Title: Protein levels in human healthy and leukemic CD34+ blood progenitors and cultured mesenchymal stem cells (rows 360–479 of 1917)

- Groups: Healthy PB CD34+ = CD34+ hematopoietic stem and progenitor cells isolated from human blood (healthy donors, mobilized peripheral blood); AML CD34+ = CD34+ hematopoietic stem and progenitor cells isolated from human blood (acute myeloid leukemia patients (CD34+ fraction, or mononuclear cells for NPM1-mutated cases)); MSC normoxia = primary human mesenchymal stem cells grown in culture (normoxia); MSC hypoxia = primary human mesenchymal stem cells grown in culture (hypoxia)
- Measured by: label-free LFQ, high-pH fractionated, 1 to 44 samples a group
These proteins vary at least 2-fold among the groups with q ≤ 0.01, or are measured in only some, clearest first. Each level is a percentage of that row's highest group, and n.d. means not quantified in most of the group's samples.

TP53BP2 (Apoptosis-stimulating of p53 protein 2) [Q13625]: Healthy PB CD34+ = n.d., AML CD34+ = 10, MSC normoxia = 84, MSC hypoxia = 100; ITGA5 (Integrin alpha-5) [P08648]: Healthy PB CD34+ = 9, AML CD34+ = 15, MSC normoxia = 100, MSC hypoxia = 91; SCO1 (Protein SCO1 homolog, mitochondrial) [O75880]: Healthy PB CD34+ = 98, AML CD34+ = 100, MSC normoxia = 35, MSC hypoxia = 15; ABCB1 (ATP-dependent translocase ABCB1) [P08183]: Healthy PB CD34+ = 100, AML CD34+ = 12, MSC normoxia = n.d., MSC hypoxia = 4; SSH1 (Protein phosphatase Slingshot homolog 1) [Q8WYL5]: Healthy PB CD34+ = n.d., AML CD34+ = 12, MSC normoxia = 100, MSC hypoxia = 82; AFDN (Afadin) [P55196]: Healthy PB CD34+ = 20, AML CD34+ = 7, MSC normoxia = 100, MSC hypoxia = 51; MAX (Protein max) [P61244]: Healthy PB CD34+ = 63, AML CD34+ = 100, MSC normoxia = 19, MSC hypoxia = 18; BCS1L (Mitochondrial chaperone BCS1) [Q9Y276]: Healthy PB CD34+ = 95, AML CD34+ = 100, MSC normoxia = 12, MSC hypoxia = 19; DNMBP (Dynamin-binding protein) [Q6XZF7]: Healthy PB CD34+ = 12, AML CD34+ = 11, MSC normoxia = 60, MSC hypoxia = 100; AKR1C1 (Aldo-keto reductase family 1 member C1) [Q04828]: Healthy PB CD34+ = 8, AML CD34+ = n.d., MSC normoxia = 64, MSC hypoxia = 100; ATOX1 (Copper transport protein ATOX1) [O00244]: Healthy PB CD34+ = 17, AML CD34+ = 19, MSC normoxia = 100, MSC hypoxia = 78; KIF5B (Kinesin-1 heavy chain) [P33176]: Healthy PB CD34+ = 23, AML CD34+ = 26, MSC normoxia = 100, MSC hypoxia = 77; LMNB1 (Lamin-B1) [P20700]: Healthy PB CD34+ = 68, AML CD34+ = 100, MSC normoxia = 22, MSC hypoxia = 27.
THEM6 (Protein THEM6) [Q8WUY1]: Healthy PB CD34+ = 58, AML CD34+ = 100, MSC normoxia = 15, MSC hypoxia = 24; SUCLA2 (Succinate--CoA ligase [ADP-forming] subunit beta, mitochondrial) [Q9P2R7]: Healthy PB CD34+ = 64, AML CD34+ = 100, MSC normoxia = 37, MSC hypoxia = 20; SLC3A2 (Amino acid transporter heavy chain SLC3A2) [P08195]: Healthy PB CD34+ = 14, AML CD34+ = 8, MSC normoxia = 100, MSC hypoxia = 52; ANP32A (Acidic leucine-rich nuclear phosphoprotein 32 family member A) [P39687]: Healthy PB CD34+ = 81, AML CD34+ = 100, MSC normoxia = 23, MSC hypoxia = 34; POFUT2 (GDP-fucose protein O-fucosyltransferase 2) [Q9Y2G5]: Healthy PB CD34+ = 6, AML CD34+ = 9, MSC normoxia = 40, MSC hypoxia = 100; PRDX4 (Peroxiredoxin-4) [Q13162]: Healthy PB CD34+ = 25, AML CD34+ = 13, MSC normoxia = 75, MSC hypoxia = 100; CAPN2 (Calpain-2 catalytic subunit) [P17655]: Healthy PB CD34+ = 17, AML CD34+ = 6, MSC normoxia = 95, MSC hypoxia = 100; TERF2 (Telomeric repeat-binding factor 2) [Q15554]: Healthy PB CD34+ = 76, AML CD34+ = 100, MSC normoxia = 20, MSC hypoxia = 30; PDPR (Pyruvate dehydrogenase phosphatase regulatory subunit, mitochondrial) [Q8NCN5]: Healthy PB CD34+ = 81, AML CD34+ = 100, MSC normoxia = 25, MSC hypoxia = 19; COPG1 (Coatomer subunit gamma-1) [Q9Y678]: Healthy PB CD34+ = 24, AML CD34+ = 22, MSC normoxia = 100, MSC hypoxia = 86; ATAD2 (ATPase family AAA domain-containing protein 2) [Q6PL18]: Healthy PB CD34+ = 51, AML CD34+ = 100, MSC normoxia = 8, MSC hypoxia = 36; NTAN1 (Protein N-terminal asparagine amidohydrolase) [Q96AB6]: Healthy PB CD34+ = 14, AML CD34+ = 11, MSC normoxia = 75, MSC hypoxia = 100; DHODH (Dihydroorotate dehydrogenase (quinone), mitochondrial) [Q02127]: Healthy PB CD34+ = 82, AML CD34+ = 100, MSC normoxia = 15, MSC hypoxia = 28.
GLYR1 (Cytokine-like nuclear factor N-PAC) [Q49A26]: Healthy PB CD34+ = 91, AML CD34+ = 100, MSC normoxia = 22, MSC hypoxia = 45; ABHD10 (Palmitoyl-protein thioesterase ABHD10, mitochondrial) [Q9NUJ1]: Healthy PB CD34+ = 100, AML CD34+ = 94, MSC normoxia = 23, MSC hypoxia = 18; ETHE1 (Persulfide dioxygenase ETHE1, mitochondrial) [O95571]: Healthy PB CD34+ = 63, AML CD34+ = 100, MSC normoxia = 30, MSC hypoxia = 13; TUFM (Elongation factor Tu, mitochondrial) [P49411]: Healthy PB CD34+ = 87, AML CD34+ = 100, MSC normoxia = 33, MSC hypoxia = 24; SACS (Sacsin) [Q9NZJ4]: Healthy PB CD34+ = 9, AML CD34+ = 9, MSC normoxia = 100, MSC hypoxia = 55; PSPH (Phosphoserine phosphatase) [P78330]: Healthy PB CD34+ = 26, AML CD34+ = 16, MSC normoxia = 86, MSC hypoxia = 100; CBR3 (Carbonyl reductase [NADPH] 3) [O75828]: Healthy PB CD34+ = 34, AML CD34+ = 10, MSC normoxia = 71, MSC hypoxia = 100; RECK (Reversion-inducing cysteine-rich protein with Kazal motifs) [O95980]: Healthy PB CD34+ = 3, AML CD34+ = 3, MSC normoxia = 100, MSC hypoxia = 53; BRD3 (Bromodomain-containing protein 3) [Q15059]: Healthy PB CD34+ = 83, AML CD34+ = 100, MSC normoxia = 23, MSC hypoxia = 30; KIT (Mast/stem cell growth factor receptor Kit) [P10721]: Healthy PB CD34+ = 24, AML CD34+ = 100, MSC normoxia = 4, MSC hypoxia = 10; SEC24D (Protein transport protein Sec24D) [O94855]: Healthy PB CD34+ = 13, AML CD34+ = 11, MSC normoxia = 93, MSC hypoxia = 100; MAGED2 (Melanoma-associated antigen D2) [Q9UNF1]: Healthy PB CD34+ = 30, AML CD34+ = 15, MSC normoxia = 100, MSC hypoxia = 81; PBLD (Phenazine biosynthesis-like domain-containing protein) [P30039]: Healthy PB CD34+ = 10, AML CD34+ = 7, MSC normoxia = 73, MSC hypoxia = 100.
FEZ2 (Fasciculation and elongation protein zeta-2) [Q9UHY8]: Healthy PB CD34+ = 12, AML CD34+ = 6, MSC normoxia = 100, MSC hypoxia = 24; SEC24A (Protein transport protein Sec24A) [O95486]: Healthy PB CD34+ = 22, AML CD34+ = 21, MSC normoxia = 100, MSC hypoxia = 93; TRIM32 (E3 ubiquitin-protein ligase TRIM32) [Q13049]: Healthy PB CD34+ = 17, AML CD34+ = 8, MSC normoxia = 48, MSC hypoxia = 100; THAP11 (THAP domain-containing protein 11) [Q96EK4]: Healthy PB CD34+ = 88, AML CD34+ = 100, MSC normoxia = 17, MSC hypoxia = 74; COPB1 (Coatomer subunit beta) [P53618]: Healthy PB CD34+ = 37, AML CD34+ = 27, MSC normoxia = 100, MSC hypoxia = 79; MEAK7 (MTOR-associated protein MEAK7) [Q6P9B6]: Healthy PB CD34+ = 10, AML CD34+ = 7, MSC normoxia = 78, MSC hypoxia = 100; PDS5B (Sister chromatid cohesion protein PDS5 homolog B) [Q9NTI5]: Healthy PB CD34+ = 100, AML CD34+ = 100, MSC normoxia = 23, MSC hypoxia = 41; KIF1B (Kinesin-like protein KIF1B) [O60333]: Healthy PB CD34+ = 15, AML CD34+ = 10, MSC normoxia = 66, MSC hypoxia = 100; ARHGEF11 (Rho guanine nucleotide exchange factor 11) [O15085]: Healthy PB CD34+ = 10, AML CD34+ = 5, MSC normoxia = 48, MSC hypoxia = 100; SOD2 (Superoxide dismutase [Mn], mitochondrial) [P04179]: Healthy PB CD34+ = 100, AML CD34+ = 11, MSC normoxia = 10, MSC hypoxia = 6; EXOC6 (Exocyst complex component 6) [Q8TAG9]: Healthy PB CD34+ = 80, AML CD34+ = 100, MSC normoxia = 53, MSC hypoxia = 17; MSL1 (Male-specific lethal 1 homolog) [Q68DK7]: Healthy PB CD34+ = 75, AML CD34+ = 100, MSC normoxia = 21, MSC hypoxia = 23; IL1RAP (Interleukin-1 receptor accessory protein) [Q9NPH3]: Healthy PB CD34+ = 18, AML CD34+ = 100, MSC normoxia = 17, MSC hypoxia = 17.
GUCY1B1 (Guanylate cyclase soluble subunit beta-1) [Q02153]: Healthy PB CD34+ = 100, AML CD34+ = 40, MSC normoxia = 4, MSC hypoxia = 13; CMPK1 (UMP-CMP kinase) [P30085]: Healthy PB CD34+ = 21, AML CD34+ = 19, MSC normoxia = 100, MSC hypoxia = 98; CAT (Catalase) [P04040]: Healthy PB CD34+ = 94, AML CD34+ = 100, MSC normoxia = 10, MSC hypoxia = 8; DOK3 (Docking protein 3) [Q7L591]: Healthy PB CD34+ = 100, AML CD34+ = 80, MSC normoxia = 5, MSC hypoxia = 19; ATAD2B (ATPase family AAA domain-containing protein 2B) [Q9ULI0]: Healthy PB CD34+ = 89, AML CD34+ = 100, MSC normoxia = 18, MSC hypoxia = 23; THEMIS2 (Protein THEMIS2) [Q5TEJ8]: Healthy PB CD34+ = 100, AML CD34+ = 33, MSC normoxia = 3, MSC hypoxia = 7; PLEK (Pleckstrin) [P08567]: Healthy PB CD34+ = 68, AML CD34+ = 100, MSC normoxia = 9, MSC hypoxia = 21; GYS1 (Glycogen [starch] synthase, muscle) [P13807]: Healthy PB CD34+ = 21, AML CD34+ = 15, MSC normoxia = 40, MSC hypoxia = 100; IFT20 (Intraflagellar transport protein 20 homolog) [Q8IY31]: Healthy PB CD34+ = 15, AML CD34+ = 10, MSC normoxia = 38, MSC hypoxia = 100; ARPC1A (Actin-related protein 2/3 complex subunit 1A) [Q92747]: Healthy PB CD34+ = 15, AML CD34+ = 12, MSC normoxia = 100, MSC hypoxia = 98; DST (Dystonin) [Q03001]: Healthy PB CD34+ = 8, AML CD34+ = 6, MSC normoxia = 88, MSC hypoxia = 100; YIF1B (Protein YIF1B) [Q5BJH7]: Healthy PB CD34+ = 7, AML CD34+ = 21, MSC normoxia = 100, MSC hypoxia = 48; RBMXL1 (RNA binding motif protein, X-linked-like-1) [Q96E39]: Healthy PB CD34+ = 66, AML CD34+ = 100, MSC normoxia = 11, MSC hypoxia = 19.
AIF1 (Allograft inflammatory factor 1) [P55008]: Healthy PB CD34+ = 100, AML CD34+ = 47, MSC normoxia = 6, MSC hypoxia = 3; PARP1 (Poly [ADP-ribose] polymerase 1) [P09874]: Healthy PB CD34+ = 97, AML CD34+ = 100, MSC normoxia = 19, MSC hypoxia = 26; DOCK7 (Dedicator of cytokinesis protein 7) [Q96N67]: Healthy PB CD34+ = 11, AML CD34+ = 16, MSC normoxia = 84, MSC hypoxia = 100; LDB1 (LIM domain-binding protein 1) [Q86U70]: Healthy PB CD34+ = 87, AML CD34+ = 100, MSC normoxia = 12, MSC hypoxia = 35; KCTD21 (BTB/POZ domain-containing protein KCTD21) [Q4G0X4]: Healthy PB CD34+ = n.d., AML CD34+ = 6, MSC normoxia = 30, MSC hypoxia = 100; TUBB4B (Tubulin beta-4B chain) [P68371]: Healthy PB CD34+ = 30, AML CD34+ = 30, MSC normoxia = 98, MSC hypoxia = 100; COX7C (Cytochrome c oxidase subunit 7C, mitochondrial) [P15954]: Healthy PB CD34+ = 100, AML CD34+ = 94, MSC normoxia = 26, MSC hypoxia = 7; ARMCX1 (Armadillo repeat-containing X-linked protein 1) [Q9P291]: Healthy PB CD34+ = 71, AML CD34+ = 5, MSC normoxia = 86, MSC hypoxia = 100; SMTN (Smoothelin) [P53814]: Healthy PB CD34+ = n.d., AML CD34+ = 6, MSC normoxia = 100, MSC hypoxia = 34; DCXR (L-xylulose reductase) [Q7Z4W1]: Healthy PB CD34+ = 68, AML CD34+ = 100, MSC normoxia = 26, MSC hypoxia = 18; F11R (Junctional adhesion molecule A) [Q9Y624]: Healthy PB CD34+ = 76, AML CD34+ = 100, MSC normoxia = 23, MSC hypoxia = 11; ATG16L1 (Autophagy-related protein 16-1) [Q676U5]: Healthy PB CD34+ = 18, AML CD34+ = 20, MSC normoxia = 100, MSC hypoxia = 100; CARS2 (Probable cysteine--tRNA ligase, mitochondrial) [Q9HA77]: Healthy PB CD34+ = 66, AML CD34+ = 100, MSC normoxia = 22, MSC hypoxia = 17.
LYN (Tyrosine-protein kinase Lyn) [P07948]: Healthy PB CD34+ = 100, AML CD34+ = 58, MSC normoxia = 9, MSC hypoxia = 18; ASAP2 (Arf-GAP with SH3 domain, ANK repeat and PH domain-containing protein 2) [O43150]: Healthy PB CD34+ = n.d., AML CD34+ = 4, MSC normoxia = 45, MSC hypoxia = 100; PI4K2A (Phosphatidylinositol 4-kinase type 2-alpha) [Q9BTU6]: Healthy PB CD34+ = 21, AML CD34+ = 12, MSC normoxia = 100, MSC hypoxia = 95; BRD4 (Bromodomain-containing protein 4) [O60885]: Healthy PB CD34+ = 96, AML CD34+ = 100, MSC normoxia = 28, MSC hypoxia = 46; PKM (Pyruvate kinase PKM) [P14618]: Healthy PB CD34+ = 32, AML CD34+ = 21, MSC normoxia = 86, MSC hypoxia = 100; C1orf198 (Uncharacterized protein C1orf198) [Q9H425]: Healthy PB CD34+ = 4, AML CD34+ = n.d., MSC normoxia = 100, MSC hypoxia = 18; RRAS (Ras-related protein R-Ras) [P10301]: Healthy PB CD34+ = 12, AML CD34+ = 5, MSC normoxia = 100, MSC hypoxia = 98; SMC3 (Structural maintenance of chromosomes protein 3) [Q9UQE7]: Healthy PB CD34+ = 80, AML CD34+ = 100, MSC normoxia = 27, MSC hypoxia = 45; IDH3A (Isocitrate dehydrogenase [NAD] subunit alpha, mitochondrial) [P50213]: Healthy PB CD34+ = 66, AML CD34+ = 100, MSC normoxia = 60, MSC hypoxia = 24; SLC2A1 (Solute carrier family 2, facilitated glucose transporter member 1) [P11166]: Healthy PB CD34+ = 4, AML CD34+ = 6, MSC normoxia = 100, MSC hypoxia = 82; ODF2 (Outer dense fiber protein 2) [Q5BJF6]: Healthy PB CD34+ = 92, AML CD34+ = 100, MSC normoxia = 13, MSC hypoxia = 43; NDUFC2/NDUFC2-KCTD14 (NADH dehydrogenase [ubiquinone] 1 subunit C2) [O95298]: Healthy PB CD34+ = 98, AML CD34+ = 100, MSC normoxia = 29, MSC hypoxia = 14; SPRYD7 (SPRY domain-containing protein 7) [Q5W111]: Healthy PB CD34+ = 10, AML CD34+ = 11, MSC normoxia = 100, MSC hypoxia = 17.
TRRAP (Transformation/transcription domain-associated protein) [Q9Y4A5]: Healthy PB CD34+ = 87, AML CD34+ = 100, MSC normoxia = 31, MSC hypoxia = 43; LONRF2 (LON peptidase N-terminal domain and RING finger protein 2) [Q1L5Z9]: Healthy PB CD34+ = n.d., AML CD34+ = 10, MSC normoxia = 100, MSC hypoxia = n.d.; RNF14 (E3 ubiquitin-protein ligase RNF14) [Q9UBS8]: Healthy PB CD34+ = 24, AML CD34+ = 15, MSC normoxia = 100, MSC hypoxia = 93; PLEC (Plectin) [Q15149]: Healthy PB CD34+ = 9, AML CD34+ = 5, MSC normoxia = 100, MSC hypoxia = 89; JUN (Transcription factor Jun) [P05412]: Healthy PB CD34+ = 54, AML CD34+ = 7, MSC normoxia = 29, MSC hypoxia = 100; SEC13 (Protein SEC13 homolog) [P55735]: Healthy PB CD34+ = 16, AML CD34+ = 18, MSC normoxia = 100, MSC hypoxia = 78; PPP1R12A (Protein phosphatase 1 regulatory subunit 12A) [O14974]: Healthy PB CD34+ = 21, AML CD34+ = 19, MSC normoxia = 91, MSC hypoxia = 100; CORO7 (Coronin-7) [P57737]: Healthy PB CD34+ = 100, AML CD34+ = 95, MSC normoxia = 28, MSC hypoxia = 19; EIF4G1 (Eukaryotic translation initiation factor 4 gamma 1) [Q04637]: Healthy PB CD34+ = 27, AML CD34+ = 25, MSC normoxia = 100, MSC hypoxia = 86; DDAH1 (N(G),N(G)-dimethylarginine dimethylaminohydrolase 1) [O94760]: Healthy PB CD34+ = 39, AML CD34+ = 6, MSC normoxia = 95, MSC hypoxia = 100; MYO1D (Unconventional myosin-Id) [O94832]: Healthy PB CD34+ = 12, AML CD34+ = 4, MSC normoxia = 100, MSC hypoxia = 89; GOLIM4 (Golgi integral membrane protein 4) [O00461]: Healthy PB CD34+ = 13, AML CD34+ = 32, MSC normoxia = 100, MSC hypoxia = 67; RNASEH2B (Ribonuclease H2 subunit B) [Q5TBB1]: Healthy PB CD34+ = 100, AML CD34+ = 82, MSC normoxia = 19, MSC hypoxia = 37.
MTR (Methionine synthase) [Q99707]: Healthy PB CD34+ = 16, AML CD34+ = 15, MSC normoxia = 73, MSC hypoxia = 100; LACC1 (Purine nucleoside phosphorylase LACC1) [Q8IV20]: Healthy PB CD34+ = n.d., AML CD34+ = n.d., MSC normoxia = 100, MSC hypoxia = 5; ACTR1A (Alpha-centractin) [P61163]: Healthy PB CD34+ = 40, AML CD34+ = 26, MSC normoxia = 100, MSC hypoxia = 77; RNASET2 (Ribonuclease T2) [O00584]: Healthy PB CD34+ = 100, AML CD34+ = 69, MSC normoxia = 7, MSC hypoxia = 6; SATB1 (DNA-binding protein SATB1) [Q01826]: Healthy PB CD34+ = 30, AML CD34+ = 100, MSC normoxia = 23, MSC hypoxia = 8; ARFGAP3 (ADP-ribosylation factor GTPase-activating protein 3) [Q9NP61]: Healthy PB CD34+ = 19, AML CD34+ = 17, MSC normoxia = 100, MSC hypoxia = 91; NIPSNAP3A (Protein NipSnap homolog 3A) [Q9UFN0]: Healthy PB CD34+ = n.d., AML CD34+ = 100, MSC normoxia = 11, MSC hypoxia = 14; DSTN (Destrin) [P60981]: Healthy PB CD34+ = 12, AML CD34+ = 9, MSC normoxia = 100, MSC hypoxia = 53; CENPC (Centromere protein C) [Q03188]: Healthy PB CD34+ = 95, AML CD34+ = 100, MSC normoxia = 19, MSC hypoxia = 34; VAMP3 (Vesicle-associated membrane protein 3) [Q15836]: Healthy PB CD34+ = 13, AML CD34+ = 11, MSC normoxia = 77, MSC hypoxia = 100; SYNJ2 (Synaptojanin-2) [O15056]: Healthy PB CD34+ = 11, AML CD34+ = 8, MSC normoxia = 84, MSC hypoxia = 100; COQ6 (Ubiquinone biosynthesis monooxygenase COQ6, mitochondrial) [Q9Y2Z9]: Healthy PB CD34+ = 82, AML CD34+ = 100, MSC normoxia = 21, MSC hypoxia = 30; PIK3CB (Phosphatidylinositol 4,5-bisphosphate 3-kinase catalytic subunit beta isoform) [P42338]: Healthy PB CD34+ = 71, AML CD34+ = 100, MSC normoxia = 38, MSC hypoxia = 11.
RILPL2 (RILP-like protein 2) [Q969X0]: Healthy PB CD34+ = 43, AML CD34+ = 100, MSC normoxia = 27, MSC hypoxia = 32; LRRC59 (Leucine-rich repeat-containing protein 59) [Q96AG4]: Healthy PB CD34+ = 25, AML CD34+ = 26, MSC normoxia = 100, MSC hypoxia = 85; CDK4 (Cyclin-dependent kinase 4) [P11802]: Healthy PB CD34+ = 9, AML CD34+ = 13, MSC normoxia = 100, MSC hypoxia = 51.